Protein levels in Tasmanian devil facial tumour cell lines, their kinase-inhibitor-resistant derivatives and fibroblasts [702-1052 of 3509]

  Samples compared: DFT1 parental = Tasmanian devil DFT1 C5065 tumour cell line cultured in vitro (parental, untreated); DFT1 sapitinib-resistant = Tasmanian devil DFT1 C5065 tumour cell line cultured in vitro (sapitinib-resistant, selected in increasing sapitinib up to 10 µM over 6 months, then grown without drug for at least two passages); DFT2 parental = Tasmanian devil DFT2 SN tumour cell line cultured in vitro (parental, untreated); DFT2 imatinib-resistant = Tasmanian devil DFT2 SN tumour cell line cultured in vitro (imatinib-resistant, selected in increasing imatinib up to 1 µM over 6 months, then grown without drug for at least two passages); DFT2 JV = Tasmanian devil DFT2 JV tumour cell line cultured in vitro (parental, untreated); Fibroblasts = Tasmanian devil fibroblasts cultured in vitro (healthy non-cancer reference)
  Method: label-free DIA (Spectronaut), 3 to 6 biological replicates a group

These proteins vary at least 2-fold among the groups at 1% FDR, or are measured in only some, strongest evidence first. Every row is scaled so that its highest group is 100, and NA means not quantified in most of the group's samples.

Symbol	Description	DFT1 parental	DFT1 sapitinib-resistant	DFT2 parental	DFT2 imatinib-resistant	DFT2 JV	Fibroblasts
MRPL2	Mitochondrial ribosomal protein L2	32	38	89	90	100	79
POLR2M	DNA-directed RNA polymerase II subunit GRINL1A	24	29	30	32	29	100
NEK7	NIMA related kinase 7	37	41	26	26	30	100
GLB1L	Glycoside hydrolase 35 catalytic domain-containing protein	100	80	42	20	53	29
TDRD10	RRM domain-containing protein	53	100	13	29	17	NA
TAOK3	TAO kinase 3	63	100	26	22	23	26
CBFB	Core-binding factor subunit beta	33	31	97	100	89	62
AFDN	Afadin, adherens junction formation factor	51	64	20	56	36	100
GK	glycerol kinase	75	100	32	27	29	32
ROR2	Receptor tyrosine kinase like orphan receptor 2	32	40	100	90	68	25
FAAP100	FA core complex associated protein 100	5	3	5	3	3	100
SCFD2	Sec1 family domain containing 2	100	96	39	27	48	73
AP2A2	AP-2 complex subunit alpha	32	38	45	23	38	100
TLN2	Talin 2	22	23	68	33	68	100
MBLAC2	Metallo-beta-lactamase domain-containing protein	100	97	28	40	32	36
MTERF3	Mitochondrial transcription termination factor 3	96	100	46	56	62	24
CDK6	Cyclin dependent kinase 6	18	22	77	54	100	96
TMLHE	Trimethyllysine dioxygenase, mitochondrial	40	33	100	73	81	19
FLRT3	Fibronectin leucine rich transmembrane protein 3	66	100	69	65	92	22
SDF2L1	MIR domain-containing protein	24	28	33	55	49	100
TXNDC17	Thioredoxin domain-containing protein 17	27	28	35	25	35	100
CEP97	Centrosomal protein 97	100	100	76	77	65	23
RPS6KA3	Ribosomal protein S6 kinase	26	26	23	25	28	100
DDR2	receptor protein-tyrosine kinase	19	18	25	29	23	100
POMGNT2	Protein O-linked-mannose beta-1,4-N-acetylglucosaminyltransferase 2	95	100	31	23	25	33
A0A7N4PXH6	Tonsoku-like protein	99	7	63	100	NA	97
PRKAB2	Association with the SNF1 complex (ASC) domain-containing protein	21	23	53	47	42	100
PRKD1	Serine/threonine-protein kinase	26	21	24	22	24	100
RAB29	Ras-related protein Rab	28	35	28	33	31	100
DENND2A	DENN domain containing 2A	24	33	100	94	83	42
STK38	Serine/threonine kinase 38	27	30	41	41	36	100
ATG9A	Autophagy-related protein 9	31	28	27	31	33	100
SMAD3	Mothers against decapentaplegic homolog	79	100	47	25	39	97
SAE1	SUMO1 activating enzyme subunit 1	100	81	86	82	77	29
SAHAI-01	Ig-like domain-containing protein	16	12	12	16	16	100
PLEC	Plectin	76	63	35	21	41	100
ITGA3	Integrin subunit alpha 3	11	19	45	56	31	100
LOC116419051	Heat shock protein family A (Hsp70) member 2	18	20	32	54	47	100
TRIM24	Tripartite motif containing 24	100	92	94	82	91	27
SYT11	C2 domain-containing protein	9	17	24	100	28	NA
DNM1	dynamin GTPase	77	100	16	12	26	55
SUMF2	Sulfatase-modifying factor enzyme domain-containing protein	28	27	83	100	68	68
TDRD1	Tudor domain containing 1	44	100	15	20	21	5
FKBP9	peptidylprolyl isomerase	25	25	55	39	72	100
PDP1	Pyruvate dehydrogenase phosphatase catalytic subunit 1	100	84	54	48	49	24
CORO7	Coronin	32	28	78	65	100	55
LETMD1	LETM1 domain containing 1	100	62	23	23	29	26
IPO13	Importin-13	24	32	99	98	100	54
COQ9	Ubiquinone biosynthesis protein	80	100	44	45	44	33
CSF1	Macrophage colony-stimulating factor 1	14	9	19	33	11	100
PPIC	Peptidyl-prolyl cis-trans isomerase	25	35	69	83	65	100
TNS3	Tensin 3	38	27	93	77	100	40
UCHL5	Ubiquitin carboxyl-terminal hydrolase	35	36	41	43	40	100
VCP	Transitional endoplasmic reticulum ATPase	36	39	90	79	85	100
LOC100932783	NADP-dependent oxidoreductase domain-containing protein	100	86	53	51	50	26
BZW1	W2 domain-containing protein	36	35	89	100	78	85
KCNAB2	Voltage-gated potassium channel subunit beta-1	63	59	25	26	23	100
DGLUCY	D-glutamate cyclase	30	29	92	65	100	19
PPP1R15B	Protein phosphatase 1 regulatory subunit 15B	90	68	17	23	36	100
EML1	EMAP like 1	95	100	44	28	30	19
APH1B	Gamma-secretase subunit APH-1	27	32	67	85	72	100
URGCP	VLIG-type G domain-containing protein	4	24	30	25	40	100
LOC100925261	Transferrin-like domain-containing protein	20	33	100	21	66	8
MRPL13	Mitochondrial ribosomal protein L13	34	41	96	100	89	66
GNB4	G protein subunit beta 4	29	31	38	30	31	100
MTIF3	Mitochondrial translational initiation factor 3	100	91	21	30	22	31
MMP14	Matrix metalloproteinase-14	25	23	87	89	94	100
NAV1	Neuron navigator 1	24	23	24	21	22	100
SLC25A33	Solute carrier family 25 member 33	63	100	24	21	41	12
DLST	Dihydrolipoyllysine-residue succinyltransferase component of 2-oxoglutarate dehydrogenase complex, mitochondrial	100	90	43	41	43	34
DNAJB9	DnaJ heat shock protein family (Hsp40) member B9	86	73	19	15	19	100
ERAP1	Endoplasmic reticulum aminopeptidase 1	71	69	38	31	36	100
SEC14L1	SEC14 like lipid binding 1	20	37	53	100	38	20
HK1	hexokinase	49	62	20	22	30	100
OSBPL8	Oxysterol-binding protein	74	68	69	100	84	26
SFXN5	FIP-RBD domain-containing protein	23	24	42	30	31	100
ADAMTS1	Peptidase M12B domain-containing protein	NA	10	15	100	18	NA
FAH	Fumarylacetoacetase	50	62	30	NA	7	100
PDCD10	Programmed cell death 10	30	36	46	52	66	100
SELENOT	Selenoprotein T	30	20	55	58	33	100
MTSS2	MTSS I-BAR domain containing 2	6	11	100	23	64	69
TRIP12	E3 ubiquitin-protein ligase	31	31	41	38	38	100
XRCC6	X-ray repair cross complementing 6	100	82	47	45	49	28
COL12A1	Collagen type XII alpha 1 chain	14	18	48	32	91	100
TRIP10	Thyroid hormone receptor interactor 10	36	35	27	22	24	100
ALDH6A1	Aldehyde dehydrogenase 6 family member A1	98	100	81	79	72	27
UGGT1	UDP-glucose glycoprotein glucosyltransferase 1	32	35	45	50	54	100
PDPR	Pyruvate dehydrogenase phosphatase regulatory subunit	100	77	66	54	52	27
ACAP2	Arf-GAP with coiled-coil, ANK repeat and PH domain-containing protein	23	29	63	41	52	100
B3GAT3	Galactosylgalactosylxylosylprotein 3-beta-glucuronosyltransferase	33	35	40	26	48	100
DAGLB	sn-1-specific diacylglycerol lipase	67	100	58	75	56	32
COL18A1	Collagen type XVIII alpha 1 chain	71	46	22	17	100	91
ACOT9	Acyl-CoA thioesterase 9	100	82	38	30	34	92
CRYBG1	Crystallin beta-gamma domain containing 1	28	39	15	8	28	100
UCK2	Uridine-cytidine kinase	32	31	71	100	61	91
MVP	Major vault protein	27	30	100	62	93	74
NDUFB9	NADH dehydrogenase [ubiquinone] 1 beta subcomplex subunit 9	21	20	100	87	77	82
TOR4A	Torsin family 4 member A	15	13	32	27	38	100
ASAH1	ceramidase	86	100	57	31	96	41
INPP5F	Inositol polyphosphate-5-phosphatase F	78	100	27	38	36	71
OLFML2B	Olfactomedin like 2B	100	93	49	20	46	62
COPZ2	Coatomer subunit zeta	14	15	16	12	27	100
MARCKS	Myristoylated alanine rich protein kinase C substrate	34	33	80	100	61	26
WIPF2	WAS/WASL interacting protein family member 2	94	100	20	21	19	60
LHPP	Phospholysine phosphohistidine inorganic pyrophosphate phosphatase	41	100	21	31	21	NA
PTCD3	Small ribosomal subunit protein mS39	92	100	50	52	51	33
A0A7N4PQK2	Serine-threonine/tyrosine-protein kinase catalytic domain-containing protein	15	11	92	100	88	NA
POLDIP3	DNA polymerase delta interacting protein 3	100	82	41	48	47	23
GLCE	heparosan-N-sulfate-glucuronate 5-epimerase	32	35	20	29	21	100
SUCLG2	Succinate--CoA ligase	100	86	48	41	48	31
TALDO1	Transaldolase	37	37	29	18	21	100
NMNAT1	Nicotinamide-nucleotide adenylyltransferase	45	40	100	87	64	33
PYCR2	Pyrroline-5-carboxylate reductase	95	100	22	31	36	41
LOC100924913	Holocytochrome c-type synthase	93	100	32	31	31	42
NEMP1	Nuclear envelope integral membrane protein 1	100	68	52	58	48	21
GIT1	GIT ArfGAP 1	100	80	97	95	100	26
MAPK14	Mitogen-activated protein kinase 14	40	40	38	35	40	100
TLE1	TLE family member 1, transcriptional corepressor	100	86	47	43	53	37
GPC6	Glypican 6	10	15	15	30	24	100
ME1	Malic enzyme	34	32	58	70	100	23
VRK2	VRK serine/threonine kinase 2	100	91	49	38	45	26
A0A7N4PB08	Ig-like domain-containing protein	14	42	79	78	100	NA
BZW2	Basic leucine zipper and W2 domains 2	86	100	41	35	28	40
BMP1	Metalloendopeptidase	16	18	26	16	28	100
EZR	Ezrin	100	79	72	84	83	28
POU3F1	POU domain protein	100	62	10	9	NA	NA
LGALSL	Galectin	31	29	100	46	72	17
ACADVL	Acyl-CoA dehydrogenase very long chain	93	100	58	62	53	28
CIB1	Calcium and integrin binding 1	75	100	20	22	16	15
TM4SF1	Transmembrane 4 L six family member 1	NA	11	26	25	33	100
NT5C2	5'-nucleotidase, cytosolic II	100	98	52	46	47	36
TMED7	GOLD domain-containing protein	36	39	32	34	36	100
CSRP2	Cysteine and glycine rich protein 2	100	63	39	59	57	18
P2RX7	P2X purinoceptor	41	35	92	100	86	53
ADAP1	ArfGAP with dual PH domains 1	93	79	100	64	81	14
AUP1	Lipid droplet-regulating VLDL assembly factor AUP1	31	29	62	44	59	100
SCP2	Sterol carrier protein 2	50	45	76	79	100	25
DLD	Dihydrolipoyl dehydrogenase	100	98	35	35	39	63
HEXA	Beta-hexosaminidase	100	72	24	27	35	43
LOC100918961	Aldehyde dehydrogenase domain-containing protein	66	100	34	19	20	76
KLHL42	Kelch like family member 42	71	80	21	23	28	100
HMBOX1	Homeobox containing 1	67	43	100	85	98	15
SWAP70	Switching B cell complex subunit SWAP70	21	22	100	63	81	43
CSNK1A1	Protein kinase domain-containing protein	42	37	67	76	66	100
FHOD3	Formin homology 2 domain containing 3	12	12	55	83	100	63
TMBIM1	Transmembrane BAX inhibitor motif containing 1	10	35	73	70	62	100
PLCG1	1-phosphatidylinositol 4,5-bisphosphate phosphodiesterase gamma	36	34	81	77	55	100
ATG4A	Cysteine protease	91	100	33	38	35	38
CYP20A1	Cytochrome P450 family 20 subfamily A member 1	34	31	50	65	50	100
TES	Testin	22	21	51	30	51	100
MAOA	Amine oxidase	100	96	9	8	12	33
DGKA	Diacylglycerol kinase	25	23	84	69	86	100
VASP	Vasodilator stimulated phosphoprotein	18	20	30	25	27	100
ABHD6	Abhydrolase domain containing 6, acylglycerol lipase	100	77	9	22	29	62
TMEM167A	Protein kish	26	27	26	36	34	100
SMC5	Structural maintenance of chromosomes protein 5	100	91	50	54	51	26
IREB2	Iron responsive element binding protein 2	100	95	27	87	37	70
CDK4	Cyclin dependent kinase 4	40	47	100	70	86	33
LRPPRC	Leucine rich pentatricopeptide repeat containing	100	93	71	70	73	33
FRMD4A	FERM domain containing 4A	43	45	92	100	82	21
PIP4K2C	Phosphatidylinositol-5-phosphate 4-kinase type 2 gamma	89	100	21	28	35	59
AGRN	Agrin	34	37	80	77	100	22
LOC100935414	Transmembrane protein 176B	92	100	NA	NA	NA	6
SMARCD1	SWI/SNF related, matrix associated, actin dependent regulator of chromatin, subfamily d, member 1	92	81	93	100	83	25
AKAP12	A kinase-anchoring proteins AKAP-5 and AKAP-12 calmodulin (CaM)-binding domain-containing protein	36	21	45	22	100	12
MBNL2	Muscleblind like splicing regulator 2	38	28	83	100	87	55
RASA3	RAS p21 protein activator 3	23	20	100	73	86	38
RECK	Kazal-like domain-containing protein	33	26	75	66	70	100
SHTN1	Shootin-1	100	98	NA	NA	NA	23
HPRT1	Hypoxanthine phosphoribosyltransferase	77	100	35	35	37	50
FBXO42	F-box protein 42	100	100	61	75	60	18
ARMC10	Armadillo repeat-containing domain-containing protein	91	100	62	53	58	28
TPPP	Tubulin polymerization promoting protein	13	9	NA	7	100	NA
MTARC1	Mitochondrial amidoxime reducing component 1	33	27	100	82	83	NA
LOC100927108	NADP-dependent oxidoreductase domain-containing protein	38	100	83	8	37	73
TMEM45A	Transmembrane protein 45A	100	46	15	29	14	12
RAB3D	Ras-related protein Rab-3	69	95	16	19	23	100
ASPH	Aspartate beta-hydroxylase	35	23	22	25	25	100
ITM2B	Integral membrane protein 2	100	74	20	78	16	27
MTIF2	Mitochondrial translational initiation factor 2	100	95	41	39	37	33
CHTF18	Chromosome transmission fidelity factor 18	28	30	94	100	91	44
GLRX3	Glutaredoxin 3	95	100	43	57	38	42
SLC25A14	Solute carrier family 25 member 14	100	65	NA	9	NA	13
NUDT2	Bis(5'-nucleosyl)-tetraphosphatase [asymmetrical]	31	36	82	81	71	100
VAT1	Vesicle amine transport 1	60	100	87	86	91	28
LOC100920670	Rab-GAP TBC domain-containing protein	NA	NA	26	16	23	100
PEX14	Peroxisomal membrane protein PEX14	98	100	49	42	51	34
HARS2	histidine--tRNA ligase	100	91	49	55	52	29
SARAF	Store-operated calcium entry-associated regulatory factor	55	40	18	15	28	100
LOC116423786	GB1/RHD3-type G domain-containing protein	21	22	100	46	84	21
RFT1	Protein RFT1 homolog	40	44	28	15	38	100
AKAP6	A-kinase anchoring protein 6	27	48	81	71	79	100
APEX1	DNA-(apurinic or apyrimidinic site) endonuclease	34	36	83	100	80	50
NTPCR	Nucleoside-triphosphatase, cancer-related	96	100	66	71	66	31
AHNAK	AHNAK nucleoprotein	21	28	89	40	73	100
ITGA4	Integrin subunit alpha 4	16	11	75	37	100	14
FASTKD5	FAST kinase domains 5	92	100	29	27	33	45
TAGLN2	Transgelin	17	18	26	19	29	100
NOB1	RNA-binding protein NOB1	29	35	100	85	84	51
SERINC1	Serine incorporator 1	47	100	14	27	15	15
SDHB	Succinate dehydrogenase [ubiquinone] iron-sulfur subunit, mitochondrial	96	100	99	90	97	28
RPIA	ribose-5-phosphate isomerase	48	43	100	87	84	34
ATP2A1	Calcium-transporting ATPase	93	100	34	38	40	65
XIAP	X-linked inhibitor of apoptosis	29	29	55	52	43	100
TPMT	Thiopurine S-methyltransferase	24	28	36	26	25	100
CISD2	CDGSH iron-sulfur domain-containing protein 2	40	42	53	28	62	100
TAX1BP3	PDZ domain-containing protein	20	28	60	34	44	100
OPTN	Optineurin	78	100	44	51	34	29
CNTN1	Contactin-1	98	100	24	35	36	29
CTNNA1	Catenin alpha 1	27	26	46	40	49	100
CLIP1	CAP-Gly domain-containing protein	37	42	87	100	88	87
ADPGK	ADP dependent glucokinase	29	31	57	53	46	100
LOC100919463	Protein kinase domain-containing protein	13	NA	100	88	85	NA
SNTA1	Syntrophin alpha 1	92	100	86	54	84	23
FCGR2B	Ig-like domain-containing protein	24	19	49	18	51	100
MAVS	Caspase recruitment domain-containing protein	22	30	72	51	59	100
PPA2	inorganic diphosphatase	86	100	40	36	42	63
CYRIA	CYFIP related Rac1 interactor A	20	14	100	87	92	21
ILK	Integrin-linked protein kinase	28	26	52	32	48	100
MCEE	VOC domain-containing protein	100	86	21	31	37	23
CRABP1	Cellular retinoic acid binding protein 1	68	100	49	29	44	NA
UTRN	Utrophin	51	24	73	71	100	95
TOMM70	Translocase of outer mitochondrial membrane 70	100	87	41	40	44	42
GALT	Galactose-1-phosphate uridylyltransferase	78	65	39	25	16	100
MRPL24	Large ribosomal subunit protein uL24m	36	44	93	100	96	76
APOO	MICOS complex subunit	93	100	42	44	43	30
USP13	Ubiquitin carboxyl-terminal hydrolase	34	38	30	33	28	100
SAAL1	Protein SAAL1	100	98	54	49	46	33
IGF1R	Tyrosine-protein kinase receptor	39	45	25	27	29	100
STXBP2	Syntaxin binding protein 2	33	27	52	12	69	100
CPVL	Carboxypeptidase vitellogenic like	100	81	20	17	30	24
CRIP1	LIM zinc-binding domain-containing protein	14	14	17	11	43	100
IKBIP	IKBKB interacting protein	28	26	20	25	33	100
SLC20A1	Phosphate transporter	12	19	25	81	52	100
PHYHIPL	Phytanoyl-CoA 2-hydroxylase interacting protein like	67	100	15	22	NA	NA
LPL	Lipoprotein lipase	29	25	29	100	18	19
GOLM1	Golgi membrane protein 1	47	66	30	23	25	100
GOLGB1	Golgin B1	100	82	36	34	37	50
CACYBP	Calcyclin-binding protein	34	41	55	68	47	100
SGCD	Sarcoglycan delta	22	25	88	100	77	98
DNMT3A	DNA (cytosine-5-)-methyltransferase	90	100	51	22	46	44
SLC2A13	Major facilitator superfamily (MFS) profile domain-containing protein	71	100	NA	20	23	21
NR2F6	Nuclear receptor subfamily 2 group F member 6	100	89	47	31	62	42
A0A7N4NTW2	MICAL like 1	70	100	11	10	31	23
IGFBPL1	Uncharacterized protein	10	20	60	100	72	NA
MRPS18A	Mitochondrial ribosomal protein S18A	33	38	91	100	78	58
ACOX1	Acyl-coenzyme A oxidase	70	75	79	79	100	32
MFSD10	Major facilitator superfamily (MFS) profile domain-containing protein	25	25	77	55	59	100
CPOX	coproporphyrinogen oxidase	100	45	27	44	30	34
SLC25A15	Solute carrier family 25 member 15	77	100	27	43	33	NA
REEP3	Receptor expression-enhancing protein	51	48	27	33	27	100
NAB2	NGFI-A binding protein 2	98	100	37	32	34	27
PTPA	Serine/threonine-protein phosphatase 2A activator	28	28	65	38	55	100
LOC100923802	Galectin	20	22	69	23	57	100
MTMR1	Phosphatidylinositol-3,5-bisphosphate 3-phosphatase	88	100	37	32	37	66
TRMU	Mitochondrial tRNA-specific 2-thiouridylase 1	100	98	31	38	33	32
ADSL	Adenylosuccinate lyase	99	100	50	65	43	35
GDAP2	Ganglioside induced differentiation associated protein 2	54	56	30	31	37	100
LOC100935065	Prefoldin subunit 3	61	67	14	15	74	100
COL4A1	Collagen type IV alpha 1 chain	33	19	65	72	100	14
IL1RAP	Interleukin 1 receptor accessory protein	21	19	50	63	100	15
PNP	Purine nucleoside phosphorylase	24	21	NA	NA	NA	100
ZNF281	C2H2-type domain-containing protein	32	33	58	56	46	100
FUT11	Alpha-(1,3)-fucosyltransferase	45	26	97	80	100	81
CERS6	Ceramide synthase 6	100	95	27	41	42	85
FAP	Dipeptidyl peptidase 4	4	NA	20	13	8	100
ENPP5	Ectonucleotide pyrophosphatase/phosphodiesterase family member 5	94	100	28	35	31	24
ANK2	Ankyrin 2	100	94	77	36	71	23
NDST2	[heparan sulfate]-glucosamine N-sulfotransferase	24	27	98	57	100	76
P4HB	Protein disulfide-isomerase	46	42	35	49	44	100
PRDX5	Peroxiredoxin-5	41	40	35	21	37	100
LOC100923253	GB1/RHD3-type G domain-containing protein	21	35	100	93	78	59
TSFM	Elongation factor Ts, mitochondrial	96	100	39	44	30	42
RBMS3	RNA binding motif single stranded interacting protein 3	28	25	84	100	80	54
HSPBP1	Nucleotide exchange factor Fes1 domain-containing protein	35	36	100	72	95	87
ATL3	Atlastin GTPase 3	51	46	44	28	54	100
SRBD1	S1 RNA binding domain 1	69	58	100	99	97	33
BCAP29	B-cell receptor-associated protein	63	91	33	42	37	100
EML2	EMAP like 2	39	41	24	18	26	100
CKB	creatine kinase	74	100	83	62	96	20
TTLL12	Tubulin tyrosine ligase like 12	94	100	39	42	42	36
MAP1LC3A	Microtubule associated protein 1 light chain 3 alpha	20	24	22	24	13	100
MRPS31	Small ribosomal subunit protein mS31	99	100	42	45	48	35
HDAC8	Histone deacetylase 8	29	39	89	82	80	100
FSTL1	Follistatin like 1	20	20	50	25	54	100
DAP3	Small ribosomal subunit protein mS29	97	100	58	62	57	29
CCDC51	Coiled-coil domain containing 51	100	87	30	42	45	44
SCPEP1	Carboxypeptidase	100	96	32	40	58	74
NT5DC2	5'-nucleotidase domain containing 2	100	90	6	NA	10	NA
TMEM242	Transmembrane protein 242	65	100	20	18	35	NA
ERI1	Exoribonuclease 1	47	80	27	17	19	100
UBE2L3	UBC core domain-containing protein	36	38	82	90	70	100
ISOC1	Isochorismatase-like domain-containing protein	42	36	84	87	66	100
USP38	Ubiquitin specific peptidase 38	69	100	31	31	34	35
ANTXR2	Anthrax toxin receptor	22	29	100	67	72	64
LAMB2	Laminin subunit beta 2	49	21	53	100	82	78
LARP4B	HTH La-type RNA-binding domain-containing protein	100	90	43	41	37	87
ITPR3	Inositol 1,4,5-trisphosphate receptor	31	28	100	73	98	26
NDUFA1	NADH dehydrogenase [ubiquinone] 1 alpha subcomplex subunit 1	20	21	100	70	82	80
EXD2	Exonuclease 3'-5' domain containing 2	76	71	80	100	91	28
CLIC5	Chloride intracellular channel protein	13	18	100	68	55	20
PPP2R3A	Protein phosphatase 2 regulatory subunit B''alpha	33	43	100	79	78	29
AK4	Adenylate kinase 4, mitochondrial	100	75	7	14	68	25
MRPS5	S5 DRBM domain-containing protein	100	94	46	48	46	35
PEX26	Peroxisomal biogenesis factor 26	100	100	26	27	29	19
SKIC2	Ski2 like RNA helicase	36	35	72	85	72	100
PAWR	PRKC apoptosis WT1 regulator protein	11	7	NA	NA	NA	100
EDEM3	alpha-1,2-Mannosidase	33	37	35	43	39	100
EIF1AD	Probable RNA-binding protein EIF1AD	30	35	38	38	43	100
LOC100930244	Carboxymuconolactone decarboxylase-like domain-containing protein	100	79	36	41	41	33
EFS	Embryonal Fyn-associated substrate	NA	NA	100	63	91	17
RBM19	RRM domain-containing protein	100	86	29	40	33	28
ARAP3	ArfGAP with RhoGAP domain, ankyrin repeat and PH domain 3	84	86	100	83	89	20
STIM1	Stromal interaction molecule 1	40	37	36	38	34	100
LOC100917353	ATP binding cassette subfamily B member 1	39	33	21	30	33	100
LMNB1	Lamin B1	63	42	95	94	100	24
SAR1A	Secretion associated Ras related GTPase 1A	25	27	33	43	34	100
SEL1L	SEL1L adaptor subunit of ERAD E3 ubiquitin ligase	53	61	37	35	41	100
CTIF	Cap binding complex dependent translation initiation factor	29	31	30	32	33	100
LPIN2	phosphatidate phosphatase	60	100	13	24	21	36
TMCO6	Transmembrane and coiled-coil domains 6	23	36	93	77	100	62
PPP1R9B	Protein phosphatase 1 regulatory subunit 9B	36	39	46	50	46	100
SUPV3L1	ATP-dependent RNA helicase SUPV3L1, mitochondrial	100	93	30	46	29	32
MRPL9	Large ribosomal subunit protein bL9m	39	49	96	100	86	66
NDUFA9	NADH:ubiquinone oxidoreductase subunit A9	37	40	100	99	77	74
FBXO30	F-box protein 30	98	100	58	54	55	32
TGFBI	Transforming growth factor beta induced	15	13	14	12	40	100
PKN1	protein kinase C	33	31	100	86	75	62
LRCH1	Leucine rich repeats and calponin homology domain containing 1	48	41	100	93	88	18
LOC100921442	LRR binding FLII interacting protein 1	35	51	64	100	62	78
NNT	proton-translocating NAD(P)(+) transhydrogenase	100	94	66	56	62	36
ZBTB20	Zinc finger and BTB domain containing 20	50	47	100	65	85	30
MCFD2	EF-hand domain-containing protein	16	17	36	29	35	100
COQ8A	Coenzyme Q8A	88	100	33	27	31	41
DMD	Dystrophin	44	69	100	69	92	21
YARS2	Tyrosine--tRNA ligase	100	86	33	41	35	59
ROMO1	Reactive oxygen species modulator 1	84	100	38	36	51	46
TRAF2	TNF receptor-associated factor	31	34	87	100	81	79
A0A7N4NY57	Hormone-sensitive lipase N-terminal domain-containing protein	100	66	NA	23	10	41
P3H1	procollagen-proline 3-dioxygenase	36	31	30	27	32	100
SLC1A5	Amino acid transporter	28	28	61	100	80	48
BCCIP	BRCA2 and CDKN1A-interacting protein	100	94	42	64	38	31
TOR1AIP2	Torsin 1A interacting protein 2	34	36	43	47	49	100
COQ7	5-demethoxyubiquinone hydroxylase, mitochondrial	98	100	30	41	35	52
PDK3	Protein-serine/threonine kinase	100	86	26	40	43	44
TARS2	threonine--tRNA ligase	93	100	42	47	42	38
FAM151B	FYVE-type domain-containing protein	71	71	100	97	76	30
ARHGEF2	Rho guanine nucleotide exchange factor 2	42	38	70	87	75	100
ELOA	TFIIS N-terminal domain-containing protein	91	63	85	100	87	32
MRPS35	Mitochondrial ribosomal protein S35	88	100	52	51	47	32
TMEM129	Transmembrane protein 129, E3 ubiquitin ligase	31	29	35	25	40	100